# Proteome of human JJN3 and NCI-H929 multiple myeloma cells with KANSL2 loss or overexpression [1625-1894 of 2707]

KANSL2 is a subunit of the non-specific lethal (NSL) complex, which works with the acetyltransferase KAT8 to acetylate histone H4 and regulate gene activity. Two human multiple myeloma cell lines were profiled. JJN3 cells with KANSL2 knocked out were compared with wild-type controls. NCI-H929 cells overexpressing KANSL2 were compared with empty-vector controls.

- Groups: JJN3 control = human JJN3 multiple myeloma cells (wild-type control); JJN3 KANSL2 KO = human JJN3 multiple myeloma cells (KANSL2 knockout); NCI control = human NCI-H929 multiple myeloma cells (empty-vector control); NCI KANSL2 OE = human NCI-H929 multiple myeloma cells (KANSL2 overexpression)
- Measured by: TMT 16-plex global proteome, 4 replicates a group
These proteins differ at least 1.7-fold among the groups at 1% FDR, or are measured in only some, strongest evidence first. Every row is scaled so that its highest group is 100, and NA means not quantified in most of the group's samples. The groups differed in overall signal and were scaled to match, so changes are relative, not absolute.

| Gene | Accession | Protein name | JJN3 control | JJN3 KANSL2 KO | NCI control | NCI KANSL2 OE |
| --- | --- | --- | --- | --- | --- | --- |
| LHPP | Q9H008 | Phospholysine phosphohistidine inorganic pyrophosphate phosphatase | 46 | 50 | 100 | 80 |
| ADAMTS17 | Q8TE56 | A disintegrin and metalloproteinase with thrombospondin motifs 17 | 78 | 100 | 35 | 35 |
| RASA2 | Q15283 | Ras GTPase-activating protein 2 | 57 | 52 | 100 | 95 |
| ATP2C1 | P98194 | Calcium-transporting ATPase type 2C member 1 | 83 | 100 | 52 | 55 |
| PAK2 | Q13177 | Serine/threonine-protein kinase PAK 2 | 93 | 100 | 54 | 52 |
| SERPINF1 | P36955 | Pigment epithelium-derived factor | 100 | 41 | 69 | 73 |
| CHPT1 | Q8WUD6 | Cholinephosphotransferase 1 | 98 | 100 | 49 | 46 |
| MBOAT7 | Q96N66 | Membrane-bound acylglycerophosphatidylinositol O-acyltransferase MBOAT7 | 99 | 100 | 56 | 50 |
| ALDH16A1 | Q8IZ83 | Aldehyde dehydrogenase family 16 member A1 | 50 | 52 | 100 | 99 |
| BAG4 | O95429 | BAG family molecular chaperone regulator 4 | 92 | 100 | 43 | 46 |
| UBE2V2 | Q15819 | Ubiquitin-conjugating enzyme E2 variant 2 | 96 | 100 | 51 | 53 |
| PNKD | Q8N490 | Probable thioesterase PNKD | 55 | 40 | 89 | 100 |
| GRK5 | P34947 | G protein-coupled receptor kinase 5 | 38 | 40 | 97 | 100 |
| THNSL1 | Q8IYQ7 | Threonine synthase-like 1 | 55 | 53 | 94 | 100 |
| PAPOLA | P51003 | Poly(A) polymerase alpha | 52 | 54 | 100 | 99 |
| PTBP2 | Q9UKA9 | Polypyrimidine tract-binding protein 2 | 84 | 100 | 49 | 56 |
| ZNF430 | Q9H8G1 | Zinc finger protein 430 | 89 | 100 | 43 | 44 |
| CSNK1G1 | Q9HCP0 | Casein kinase I isoform gamma-1 | 97 | 100 | 51 | 48 |
| PDXK | O00764 | Pyridoxal kinase | 44 | 45 | 94 | 100 |
| RNF170 | Q96K19 | E3 ubiquitin-protein ligase RNF170 | 44 | 54 | 94 | 100 |
| GID8 | Q9NWU2 | Glucose-induced degradation protein 8 homolog | 89 | 100 | 50 | 47 |
| PLBD2 | Q8NHP8 | Putative phospholipase B-like 2 | 67 | 45 | 100 | 95 |
| ADM | P35318 | Pro-adrenomedullin | 100 | 97 | 52 | 45 |
| KCNN3 | Q9UGI6 | Small conductance calcium-activated potassium channel protein 3 | 49 | 51 | 100 | 90 |
| ZC3HAV1L | Q96H79 | Zinc finger CCCH-type antiviral protein 1-like | 100 | 84 | 52 | 46 |
| SOX4 | Q06945 | Transcription factor SOX-4 | 41 | 58 | 100 | 79 |
| BMP8B/BMP8A | P34820 | Bone morphogenetic protein 8B | 48 | 48 | 100 | 92 |
| YIPF1 | Q9Y548 | Protein YIPF1 | 46 | 36 | 100 | 95 |
| OXSR1 | O95747 | Serine/threonine-protein kinase OSR1 | 100 | 98 | 51 | 51 |
| PDE3B | Q13370 | cGMP-inhibited 3',5'-cyclic phosphodiesterase 3B | 53 | 55 | 95 | 100 |
| DOCK10 | Q96BY6 | Dedicator of cytokinesis protein 10 | 100 | 88 | 52 | 56 |
| FAM89B | Q8N5H3 | Leucine repeat adapter protein 25 | 91 | 100 | 48 | 48 |
| DHTKD1 | Q96HY7 | 2-oxoadipate dehydrogenase complex component E1 | 52 | 50 | 100 | 96 |
| CCND3 | P30281 | G1/S-specific cyclin-D3 | 45 | 58 | 77 | 100 |
| MTUS1 | Q9ULD2 | Microtubule-associated tumor suppressor 1 | 34 | 34 | 100 | 96 |
| ACSS2 | Q9NR19 | Acetyl-coenzyme A synthetase, cytoplasmic | 54 | 51 | 100 | 98 |
| PITHD1 | Q9GZP4 | PITH domain-containing protein 1 | 95 | 100 | 55 | 51 |
| EEF1AKMT4/EEF1AKMT4-ECE2 | P0DPD7 | EEF1A lysine methyltransferase 4 | 50 | 49 | 83 | 100 |
| ZNF609 | O15014 | Zinc finger protein 609 | 92 | 100 | 54 | 52 |
| CDC42BPB | Q9Y5S2 | Serine/threonine-protein kinase MRCK beta | 52 | 51 | 100 | 99 |
| ERCC5 | P28715 | DNA excision repair protein ERCC-5 | 100 | 93 | 53 | 54 |
| CUL7 | Q14999 | Cullin-7 | 48 | 49 | 88 | 100 |
| CLIP2 | Q9UDT6 | CAP-Gly domain-containing linker protein 2 | 52 | 46 | 100 | 91 |
| LZIC | Q8WZA0 | Protein LZIC | 100 | 78 | 48 | 41 |
| MYO5B | Q9ULV0 | Unconventional myosin-Vb | 43 | 41 | 82 | 100 |
| SLC9A1 | P19634 | Sodium/hydrogen exchanger 1 | 59 | 47 | 100 | 100 |
| KDM4B | O94953 | Lysine-specific demethylase 4B | 59 | 51 | 100 | 98 |
| AK6 | Q9Y3D8 | Adenylate kinase isoenzyme 6 | 42 | 52 | 75 | 100 |
| CA13 | Q8N1Q1 | Carbonic anhydrase 13 | 99 | 100 | 42 | 37 |
| PACS2 | Q86VP3 | Phosphofurin acidic cluster sorting protein 2 | 45 | 46 | 100 | 85 |
| ZFP1 | Q6P2D0 | Zinc finger protein 1 homolog | 100 | 96 | 44 | 47 |
| REEP1 | Q9H902 | Receptor expression-enhancing protein 1 | 39 | 38 | 100 | 97 |
| SUMF2 | Q8NBJ7 | Inactive C-alpha-formylglycine-generating enzyme 2 | 83 | 100 | 57 | 42 |
| TRAF7 | Q6Q0C0 | E3 ubiquitin-protein ligase TRAF7 | 83 | 100 | 52 | 52 |
| TENT4B | Q8NDF8 | Terminal nucleotidyltransferase 4B | 74 | 100 | 48 | 57 |
| PEX11B | O96011 | Peroxisomal membrane protein 11B | 66 | 51 | 100 | 98 |
| PDIA3 | P30101 | Protein disulfide-isomerase A3 | 100 | 99 | 54 | 50 |
| TMEM97 | Q5BJF2 | Sigma intracellular receptor 2 | 88 | 100 | 45 | 49 |
| SRXN1 | Q9BYN0 | Sulfiredoxin-1 | 84 | 100 | 44 | 50 |
| TRUB1 | Q8WWH5 | Pseudouridylate synthase TRUB1 | 63 | 53 | 97 | 100 |
| ATE1 | O95260 | Arginyl-tRNA--protein transferase 1 | 56 | 53 | 100 | 93 |
| NUDT11/NUDT10 | Q96G61 | Diphosphoinositol polyphosphate phosphohydrolase 3-beta | 48 | 52 | 90 | 100 |
| FNIP1 | Q8TF40 | Folliculin-interacting protein 1 | 51 | 51 | 90 | 100 |
| PXN | P49023 | Paxillin | 56 | 51 | 100 | 99 |
| RBBP8 | Q99708 | DNA endonuclease RBBP8 | 100 | 85 | 45 | 39 |
| MTA3 | Q9BTC8 | Metastasis-associated protein MTA3 | 100 | 80 | 52 | 52 |
| UACA | Q9BZF9 | Uveal autoantigen with coiled-coil domains and ankyrin repeats | 46 | 47 | 96 | 100 |
| CSRNP2 | Q9H175 | Cysteine/serine-rich nuclear protein 2 | 43 | 54 | 93 | 100 |
| LSM6 | P62312 | U6 snRNA-associated Sm-like protein LSm6 | 100 | 94 | 51 | 46 |
| SPTLC2 | O15270 | Serine palmitoyltransferase 2 | 97 | 100 | 53 | 61 |
| AMDHD2 | Q9Y303 | N-acetylglucosamine-6-phosphate deacetylase | 55 | 54 | 100 | 100 |
| ARL8B | Q9NVJ2 | ADP-ribosylation factor-like protein 8B | 51 | 52 | 100 | 94 |
| LSR | Q86X29 | Lipolysis-stimulated lipoprotein receptor | 86 | 100 | 51 | 58 |
| DNAJC25 | Q9H1X3 | DnaJ homolog subfamily C member 25 | 48 | 57 | 93 | 100 |
| LCP2 | Q13094 | Lymphocyte cytosolic protein 2 | 85 | 100 | 56 | 47 |
| MTRES1 | Q9P0P8 | Mitochondrial transcription rescue factor 1 | 48 | 53 | 99 | 100 |
| RAD51B | O15315 | DNA repair protein RAD51 homolog 2 | 100 | 67 | 41 | 44 |
| ZBTB40 | Q9NUA8 | Zinc finger and BTB domain-containing protein 40 | 57 | 50 | 100 | 86 |
| CEMIP2 | Q9UHN6 | Cell surface hyaluronidase CEMIP2 | 62 | 100 | 46 | 49 |
| NUCB2 | P80303 | Nucleobindin-2 | 47 | 57 | 100 | 97 |
| SPATS2 | Q86XZ4 | Spermatogenesis-associated serine-rich protein 2 | 52 | 61 | 100 | 100 |
| ZNG1B | Q8IUF1 | Zinc-regulated GTPase metalloprotein activator 1B | 56 | 51 | 96 | 100 |
| ANGEL1 | Q9UNK9 | Protein angel homolog 1 | 100 | 96 | 53 | 56 |
| ZSCAN25 | Q6NSZ9 | Zinc finger and SCAN domain-containing protein 25 | 100 | 87 | 43 | 43 |
| ALG2 | Q9H553 | Alpha-1,3/1,6-mannosyltransferase ALG2 | 47 | 53 | 100 | 100 |
| GCA | P28676 | Grancalcin | 100 | 64 | 47 | 46 |
| TSR2 | Q969E8 | Pre-rRNA-processing protein TSR2 homolog | 100 | 81 | 53 | 47 |
| GLT8D1 | Q68CQ7 | Glycosyltransferase 8 domain-containing protein 1 | 54 | 58 | 95 | 100 |
| PRKRIP1 | Q9H875 | PRKR-interacting protein 1 | 62 | 50 | 93 | 100 |
| CDCA7L | Q96GN5 | Cell division cycle-associated 7-like protein | 86 | 100 | 44 | 53 |
| RABGGTB | P53611 | Geranylgeranyl transferase type-2 subunit beta | 43 | 47 | 88 | 100 |
| STAT4 | Q14765 | Signal transducer and activator of transcription 4 | 45 | 74 | 100 | 100 |
| CUL9 | Q8IWT3 | Cullin-9 | 52 | 48 | 93 | 100 |
| CCDC117 | Q8IWD4 | Coiled-coil domain-containing protein 117 | 52 | 56 | 99 | 100 |
| FARP1 | Q9Y4F1 | FERM, ARHGEF and pleckstrin domain-containing protein 1 | 100 | 96 | 60 | 53 |
| LGALS1 | P09382 | Galectin-1 | 44 | 57 | 100 | 98 |
| DENND5B | Q6ZUT9 | DENN domain-containing protein 5B | 45 | 44 | 100 | 97 |
| PXMP4 | Q9Y6I8 | Peroxisomal membrane protein 4 | 54 | 47 | 81 | 100 |
| ADGRE2 | Q9UHX3 | Adhesion G protein-coupled receptor E2 | 82 | 100 | 41 | 41 |
| SLC25A24 | Q6NUK1 | Mitochondrial adenyl nucleotide antiporter SLC25A24 | 100 | 91 | 55 | 51 |
| RPP30 | P78346 | Ribonuclease P protein subunit p30 | 50 | 49 | 93 | 100 |
| FBXL6 | Q8N531 | F-box/LRR-repeat protein 6 | 69 | 100 | 49 | 56 |
| SMIM20 | Q8N5G0 | Small integral membrane protein 20 | 47 | 45 | 98 | 100 |
| B4GALT7 | Q9UBV7 | Beta-1,4-galactosyltransferase 7 | 58 | 51 | 91 | 100 |
| JMY | Q8N9B5 | Junction-mediating and -regulatory protein | 53 | 60 | 94 | 100 |
| MYL12A/MYL12B | P19105 | Myosin regulatory light chain 12A | 96 | 100 | 49 | 43 |
| ITPRIPL2 | Q3MIP1 | Inositol 1,4,5-trisphosphate receptor-interacting protein-like 2 | 48 | 50 | 90 | 100 |
| SNTB1 | Q13884 | Beta-1-syntrophin | 90 | 100 | 60 | 51 |
| SLC25A16 | P16260 | Solute carrier family 25 member 16 | 53 | 46 | 93 | 100 |
| POLI | Q9UNA4 | DNA polymerase iota | 100 | 82 | 57 | 51 |
| NAGA | P17050 | Alpha-N-acetylgalactosaminidase | 65 | 51 | 100 | 89 |
| EZH1 | Q92800 | Histone-lysine N-methyltransferase EZH1 | 100 | 96 | 51 | 49 |
| CPTP | Q5TA50 | Ceramide-1-phosphate transfer protein | 45 | 59 | 88 | 100 |
| NAMPT | P43490 | Nicotinamide phosphoribosyltransferase | 51 | 62 | 93 | 100 |
| CTSC | P53634 | Dipeptidyl peptidase 1 | 91 | 100 | 51 | 50 |
| AMER1 | Q5JTC6 | APC membrane recruitment protein 1 | 100 | 85 | 44 | 42 |
| MBD4 | O95243 | Methyl-CpG-binding domain protein 4 | 52 | 62 | 93 | 100 |
| COQ8B | Q96D53 | Atypical kinase COQ8B, mitochondrial | 63 | 48 | 100 | 99 |
| MMP16 | P51512 | Matrix metalloproteinase-16 | 100 | 94 | 46 | 46 |
| LPCAT3 | Q6P1A2 | Lysophospholipid acyltransferase 5 | 88 | 100 | 47 | 50 |
| NHLRC2 | Q8NBF2 | NHL repeat-containing protein 2 | 56 | 51 | 100 | 79 |
| SCO2 | O43819 | Protein SCO2 homolog, mitochondrial | 42 | 42 | 99 | 100 |
| ALDH9A1 | P49189 | 4-trimethylaminobutyraldehyde dehydrogenase | 58 | 54 | 100 | 96 |
| ZNF644 | Q9H582 | Zinc finger protein 644 | 95 | 100 | 54 | 52 |
| ANKLE1 | Q8NAG6 | Ankyrin repeat and LEM domain-containing protein 1 | 45 | 53 | 83 | 100 |
| PTPRA | P18433 | Receptor-type tyrosine-protein phosphatase alpha | 100 | 98 | 55 | 52 |
| NFU1 | Q9UMS0 | NFU1 iron-sulfur cluster scaffold homolog, mitochondrial | 57 | 51 | 97 | 100 |
| GPR89A/GPR89B | B7ZAQ6 | Golgi pH regulator A | 52 | 49 | 98 | 100 |
| UBN2 | Q6ZU65 | Ubinuclein-2 | 60 | 54 | 99 | 100 |
| CCPG1 | Q9ULG6 | Cell cycle progression protein 1 | 47 | 100 | 71 | 71 |
| CHMP7 | Q8WUX9 | Charged multivesicular body protein 7 | 99 | 100 | 55 | 49 |
| TSTD1 | Q8NFU3 | Thiosulfate:glutathione sulfurtransferase | 51 | 49 | 100 | 88 |
| NUDT1 | P36639 | Oxidized purine nucleoside triphosphate hydrolase | 100 | 76 | 48 | 51 |
| ANTXR2 | P58335 | Anthrax toxin receptor 2 | 47 | 61 | 100 | 99 |
| PPIL1 | Q9Y3C6 | Peptidyl-prolyl cis-trans isomerase-like 1 | 100 | 95 | 55 | 57 |
| NOP53 | Q9NZM5 | Ribosome biogenesis protein NOP53 | 48 | 73 | 97 | 100 |
| JMJD1C | Q15652 | Probable JmjC domain-containing histone demethylation protein 2C | 87 | 100 | 54 | 50 |
| DHDDS | Q86SQ9 | Dehydrodolichyl diphosphate synthase complex subunit DHDDS | 48 | 54 | 85 | 100 |
| ARFGEF3 | Q5TH69 | Brefeldin A-inhibited guanine nucleotide-exchange protein 3 | 54 | 64 | 98 | 100 |
| RAB39B | Q96DA2 | Ras-related protein Rab-39B | 53 | 52 | 95 | 100 |
| FAM241B | Q96D05 | Protein FAM241B | 43 | 49 | 100 | 83 |
| TRPV2 | Q9Y5S1 | Transient receptor potential cation channel subfamily V member 2 | 54 | 58 | 94 | 100 |
| ZYX | Q15942 | Zyxin | 51 | 47 | 98 | 100 |
| CCNE2 | O96020 | G1/S-specific cyclin-E2 | 79 | 100 | 40 | 39 |
| OGFOD1 | Q8N543 | Prolyl 3-hydroxylase OGFOD1 | 82 | 100 | 51 | 50 |
| PTDSS1 | P48651 | Phosphatidylserine synthase 1 | 86 | 100 | 51 | 50 |
| SPCS2 | Q15005 | Signal peptidase complex subunit 2 | 52 | 53 | 100 | 87 |
| ZCCHC2 | Q9C0B9 | Zinc finger CCHC domain-containing protein 2 | 68 | 100 | 54 | 49 |
| LCLAT1 | Q6UWP7 | Lysocardiolipin acyltransferase 1 | 66 | 53 | 95 | 100 |
| CYB5R4 | Q7L1T6 | Cytochrome b5 reductase 4 | 59 | 51 | 100 | 98 |
| ACSS1 | Q9NUB1 | Acetyl-coenzyme A synthetase 2-like, mitochondrial | 59 | 53 | 100 | 92 |
| GHITM | Q9H3K2 | Growth hormone-inducible transmembrane protein | 54 | 50 | 98 | 100 |
| PUS3 | Q9BZE2 | tRNA pseudouridine(38/39) synthase | 88 | 100 | 54 | 58 |
| SNX19 | Q92543 | Sorting nexin-19 | 55 | 53 | 100 | 98 |
| ARL5B | Q96KC2 | ADP-ribosylation factor-like protein 5B | 54 | 50 | 100 | 97 |
| NSMCE2 | Q96MF7 | E3 SUMO-protein ligase NSE2 | 100 | 93 | 51 | 52 |
| GTF2H4 | Q92759 | General transcription factor IIH subunit 4 | 64 | 51 | 90 | 100 |
| FOXK2 | Q01167 | Forkhead box protein K2 | 98 | 100 | 54 | 54 |
| PGK2 | P07205 | Phosphoglycerate kinase 2 | 54 | 41 | 100 | 87 |
| BACC1 | Q8IXM2 | BPTF-associated chromatin complex component 1 | 100 | 91 | 52 | 50 |
| PAPSS2 | O95340 | Bifunctional 3'-phosphoadenosine 5'-phosphosulfate synthase 2 | 48 | 45 | 100 | 94 |
| ERP29 | P30040 | Endoplasmic reticulum resident protein 29 | 81 | 100 | 44 | 43 |
| LIPA | P38571 | Lysosomal acid lipase/cholesteryl ester hydrolase | 51 | 54 | 100 | 95 |
| ACTN4 | O43707 | Alpha-actinin-4 | 50 | 61 | 100 | 96 |
| CAPN2 | P17655 | Calpain-2 catalytic subunit | 47 | 52 | 100 | 89 |
| PYGL | P06737 | Glycogen phosphorylase, liver form | 100 | 72 | 48 | 49 |
| BLVRB | P30043 | Flavin reductase (NADPH) | 49 | 49 | 97 | 100 |
| EIF2AK2 | P19525 | Interferon-induced, double-stranded RNA-activated protein kinase | 55 | 44 | 100 | 97 |
| VPS25 | Q9BRG1 | Vacuolar protein-sorting-associated protein 25 | 100 | 84 | 55 | 50 |
| ABCF2 | Q9UG63 | ATP-binding cassette sub-family F member 2 | 100 | 100 | 48 | 50 |
| SLC25A6 | P12236 | ADP/ATP translocase 3 | 47 | 47 | 97 | 100 |
| MASP1 | P48740 | Mannan-binding lectin serine protease 1 | 100 | 37 | 62 | 70 |
| KDM2A | Q9Y2K7 | Lysine-specific demethylase 2A | 86 | 100 | 56 | 54 |
| EDEM2 | Q9BV94 | ER degradation-enhancing alpha-mannosidase-like protein 2 | 55 | 53 | 100 | 92 |
| ALDH8A1 | Q9H2A2 | 2-aminomuconic semialdehyde dehydrogenase | 100 | 43 | 91 | 100 |
| ENDOD1 | O94919 | Endonuclease domain-containing 1 protein | 52 | 50 | 100 | 93 |
| HGH1 | Q9BTY7 | Protein HGH1 homolog | 98 | 100 | 55 | 57 |
| HPF1 | Q9NWY4 | Histone PARylation factor 1 | 91 | 53 | 95 | 100 |
| OSBPL3 | Q9H4L5 | Oxysterol-binding protein-related protein 3 | 94 | 100 | 52 | 55 |
| ITGA2 | P17301 | Integrin alpha-2 | 100 | 99 | 57 | 49 |
| ABCA7 | Q8IZY2 | Phospholipid-transporting ATPase ABCA7 | 51 | 59 | 98 | 100 |
| PDCD4 | Q53EL6 | Programmed cell death protein 4 | 100 | 92 | 58 | 51 |
| RAB11FIP2 | Q7L804 | Rab11 family-interacting protein 2 | 48 | 48 | 98 | 100 |
| XPOT | O43592 | Exportin-T | 50 | 51 | 99 | 100 |
| IDH2 | P48735 | Isocitrate dehydrogenase [NADP], mitochondrial | 52 | 47 | 100 | 83 |
| GTPBP6 | O43824 | Putative GTP-binding protein 6 | 54 | 57 | 97 | 100 |
| ARHGEF12 | Q9NZN5 | Rho guanine nucleotide exchange factor 12 | 54 | 63 | 98 | 100 |
| MCM8 | Q9UJA3 | DNA helicase MCM8 | 100 | 97 | 50 | 53 |
| MTMR2 | Q13614 | Phosphatidylinositol-3,5-bisphosphate 3-phosphatase MTMR2 | 100 | 71 | 50 | 53 |
| PTGES3 | Q15185 | Prostaglandin E synthase 3 | 53 | 52 | 100 | 81 |
| ATRX | P46100 | Transcriptional regulator ATRX | 58 | 55 | 100 | 92 |
| PRXL2B | Q8TBF2 | Prostamide/prostaglandin F synthase | 62 | 51 | 98 | 100 |
| DHX32 | Q7L7V1 | Putative pre-mRNA-splicing factor ATP-dependent RNA helicase DHX32 | 57 | 47 | 99 | 100 |
| TGOLN2 | O43493 | Trans-Golgi network integral membrane protein 2 | 50 | 52 | 100 | 88 |
| TEFM | Q96QE5 | Transcription elongation factor, mitochondrial | 100 | 78 | 53 | 55 |
| STK35 | Q8TDR2 | Serine/threonine-protein kinase 35 | 100 | 97 | 48 | 48 |
| COMMD7 | Q86VX2 | COMM domain-containing protein 7 | 54 | 44 | 89 | 100 |
| CBX3 | Q13185 | Chromobox protein homolog 3 | 94 | 100 | 53 | 56 |
| ANO8 | Q9HCE9 | Anoctamin-8 | 50 | 54 | 100 | 99 |
| DOK1 | Q99704 | Docking protein 1 | 64 | 54 | 100 | 96 |
| DENND1B | Q6P3S1 | DENN domain-containing protein 1B | 62 | 49 | 100 | 93 |
| ERBIN | Q96RT1 | Erbin | 100 | 97 | 58 | 53 |
| UAP1L1 | Q3KQV9 | UDP-N-acetylhexosamine pyrophosphorylase-like protein 1 | 84 | 100 | 53 | 52 |
| SMIM7 | Q9BQ49 | Small integral membrane protein 7 | 42 | 41 | 88 | 100 |
| LSP1 | P33241 | Lymphocyte-specific protein 1 | 94 | 100 | 58 | 46 |
| FLII | Q13045 | Protein flightless-1 homolog | 91 | 100 | 57 | 55 |
| HSH2D | Q96JZ2 | Hematopoietic SH2 domain-containing protein | 86 | 100 | 54 | 50 |
| SPPL2B | Q8TCT7 | Signal peptide peptidase-like 2B | 48 | 58 | 85 | 100 |
| DLG3 | Q92796 | Disks large homolog 3 | 63 | 47 | 100 | 89 |
| FANCI | Q9NVI1 | Fanconi anemia group I protein | 100 | 74 | 51 | 60 |
| LGALS8 | O00214 | Galectin-8 | 61 | 53 | 100 | 97 |
| RDH10 | Q8IZV5 | Retinol dehydrogenase 10 | 71 | 100 | 46 | 39 |
| CHMP4C | Q96CF2 | Charged multivesicular body protein 4c | 100 | 66 | 43 | 44 |
| ECH1 | Q13011 | Delta(3,5)-Delta(2,4)-dienoyl-CoA isomerase, mitochondrial | 100 | 84 | 57 | 53 |
| DAGLB | Q8NCG7 | Diacylglycerol lipase-beta | 94 | 100 | 54 | 57 |
| MMP24OS | A0A0U1RRL7 | Protein MMP24OS | 46 | 56 | 97 | 100 |
| TASL | Q9HAI6 | TLR adapter interacting with SLC15A4 on the lysosome | 95 | 100 | 49 | 45 |
| GRN | P28799 | Progranulin | 100 | 71 | 50 | 50 |
| FAM3C | Q92520 | Protein FAM3C | 50 | 55 | 100 | 100 |
| ST7 | Q9NRC1 | Suppressor of tumorigenicity 7 protein | 49 | 60 | 97 | 100 |
| RMI2 | Q96E14 | RecQ-mediated genome instability protein 2 | 100 | 85 | 46 | 48 |
| FKBP11 | Q9NYL4 | Peptidyl-prolyl cis-trans isomerase FKBP11 | 55 | 60 | 95 | 100 |
| TRPM7 | Q96QT4 | Transient receptor potential cation channel subfamily M member 7 | 98 | 100 | 56 | 57 |
| RPP38 | P78345 | Ribonuclease P protein subunit p38 | 55 | 60 | 97 | 100 |
| ULK1 | O75385 | Serine/threonine-protein kinase ULK1 | 56 | 45 | 100 | 97 |
| NSUN3 | Q9H649 | tRNA (cytosine(34)-C(5))-methyltransferase, mitochondrial | 57 | 54 | 97 | 100 |
| OGFR | Q9NZT2 | Opioid growth factor receptor | 54 | 55 | 100 | 96 |
| OIT3 | Q8WWZ8 | Oncoprotein-induced transcript 3 protein | 68 | 39 | 88 | 100 |
| SIAE | Q9HAT2 | Sialate O-acetylesterase | 54 | 47 | 100 | 86 |
| NT5E | P21589 | 5'-nucleotidase | 81 | 100 | 54 | 49 |
| SRP9 | P49458 | Signal recognition particle 9 kDa protein | 51 | 58 | 100 | 99 |
| DNPEP | Q9ULA0 | Aspartyl aminopeptidase | 56 | 58 | 99 | 100 |
| STUB1 | Q9UNE7 | E3 ubiquitin-protein ligase CHIP | 90 | 100 | 52 | 57 |
| ASAH1 | Q13510 | Acid ceramidase | 49 | 48 | 100 | 88 |
| VMA21 | Q3ZAQ7 | Vacuolar ATPase assembly integral membrane protein VMA21 | 42 | 41 | 71 | 100 |
| WDR37 | Q9Y2I8 | WD repeat-containing protein 37 | 59 | 55 | 100 | 90 |
| SELENOS | Q9BQE4 | Selenoprotein S | 65 | 100 | 52 | 47 |
| GLCCI1 | Q86VQ1 | Glucocorticoid-induced transcript 1 protein | 54 | 63 | 97 | 100 |
| UBA52 | P62987 | Ubiquitin-ribosomal protein eL40 fusion protein | 80 | 100 | 40 | 38 |
| GGA3 | Q9NZ52 | ADP-ribosylation factor-binding protein GGA3 | 95 | 100 | 61 | 55 |
| SKI | P12755 | Ski oncogene | 55 | 53 | 96 | 100 |
| COMTD1 | Q86VU5 | Catechol O-methyltransferase domain-containing protein 1 | 53 | 57 | 100 | 96 |
| CEACAM1/CEACAM8 | P13688 | Cell adhesion molecule CEACAM1 | 43 | 41 | 100 | 76 |
| CCDC18 | Q5T9S5 | Coiled-coil domain-containing protein 18 | 100 | 97 | 51 | 53 |
| RAB11FIP5 | Q9BXF6 | Rab11 family-interacting protein 5 | 54 | 51 | 100 | 93 |
| ARID3A | Q99856 | AT-rich interactive domain-containing protein 3A | 55 | 61 | 100 | 94 |
| NGRN | Q9NPE2 | Neugrin | 65 | 100 | 51 | 56 |
| NOB1 | Q9ULX3 | RNA-binding protein NOB1 | 77 | 100 | 51 | 53 |
| IMPA1 | P29218 | Inositol monophosphatase 1 | 100 | 90 | 60 | 55 |
| PTP4A1 | Q93096 | Protein tyrosine phosphatase type IVA 1 | 72 | 100 | 38 | 48 |
| SETD5 | Q9C0A6 | Histone-lysine N-methyltransferase SETD5 | 88 | 100 | 45 | 48 |
| EMC9 | Q9Y3B6 | ER membrane protein complex subunit 9 | 59 | 51 | 98 | 100 |
| UBE2Q1 | Q7Z7E8 | Ubiquitin-conjugating enzyme E2 Q1 | 55 | 57 | 95 | 100 |
| KAT14 | Q9H8E8 | Cysteine-rich protein 2-binding protein | 91 | 100 | 54 | 53 |
| SETBP1 | Q9Y6X0 | SET-binding protein | 47 | 60 | 93 | 100 |
| CHSY1 | Q86X52 | Chondroitin sulfate synthase 1 | 92 | 100 | 55 | 58 |
| CYC1 | P08574 | Cytochrome c1, heme protein, mitochondrial | 97 | 100 | 48 | 50 |
| FUNDC2 | Q9BWH2 | FUN14 domain-containing protein 2 | 52 | 52 | 89 | 100 |
| TTYH2 | Q9BSA4 | Protein tweety homolog 2 | 83 | 100 | 51 | 60 |
| TRMT1L | Q7Z2T5 | tRNA (guanine(27)-N(2))-dimethyltransferase | 63 | 53 | 100 | 96 |
| HERPUD1 | Q15011 | Homocysteine-responsive endoplasmic reticulum-resident ubiquitin-like domain member 1 protein | 51 | 71 | 85 | 100 |
| MIER1 | Q8N108 | Mesoderm induction early response protein 1 | 93 | 100 | 51 | 52 |
| FBXO6 | Q9NRD1 | F-box only protein 6 | 52 | 54 | 93 | 100 |
| PTOV1 | Q86YD1 | Prostate tumor-overexpressed gene 1 protein | 84 | 100 | 50 | 57 |
| CHMP1A | F5H875 | Charged multivesicular body protein 1A | 100 | 100 | 53 | 57 |
| RPL37 | P61927 | Large ribosomal subunit protein eL37 | 57 | 100 | 37 | 21 |
| RPUSD3 | Q6P087 | Mitochondrial mRNA pseudouridine synthase RPUSD3 | 100 | 93 | 56 | 57 |
| SH3GLB2 | Q9NR46 | Endophilin-B2 | 56 | 54 | 100 | 98 |
| RPAP1 | Q9BWH6 | RNA polymerase II-associated protein 1 | 100 | 82 | 58 | 54 |
| EMD | P50402 | Emerin | 47 | 50 | 99 | 100 |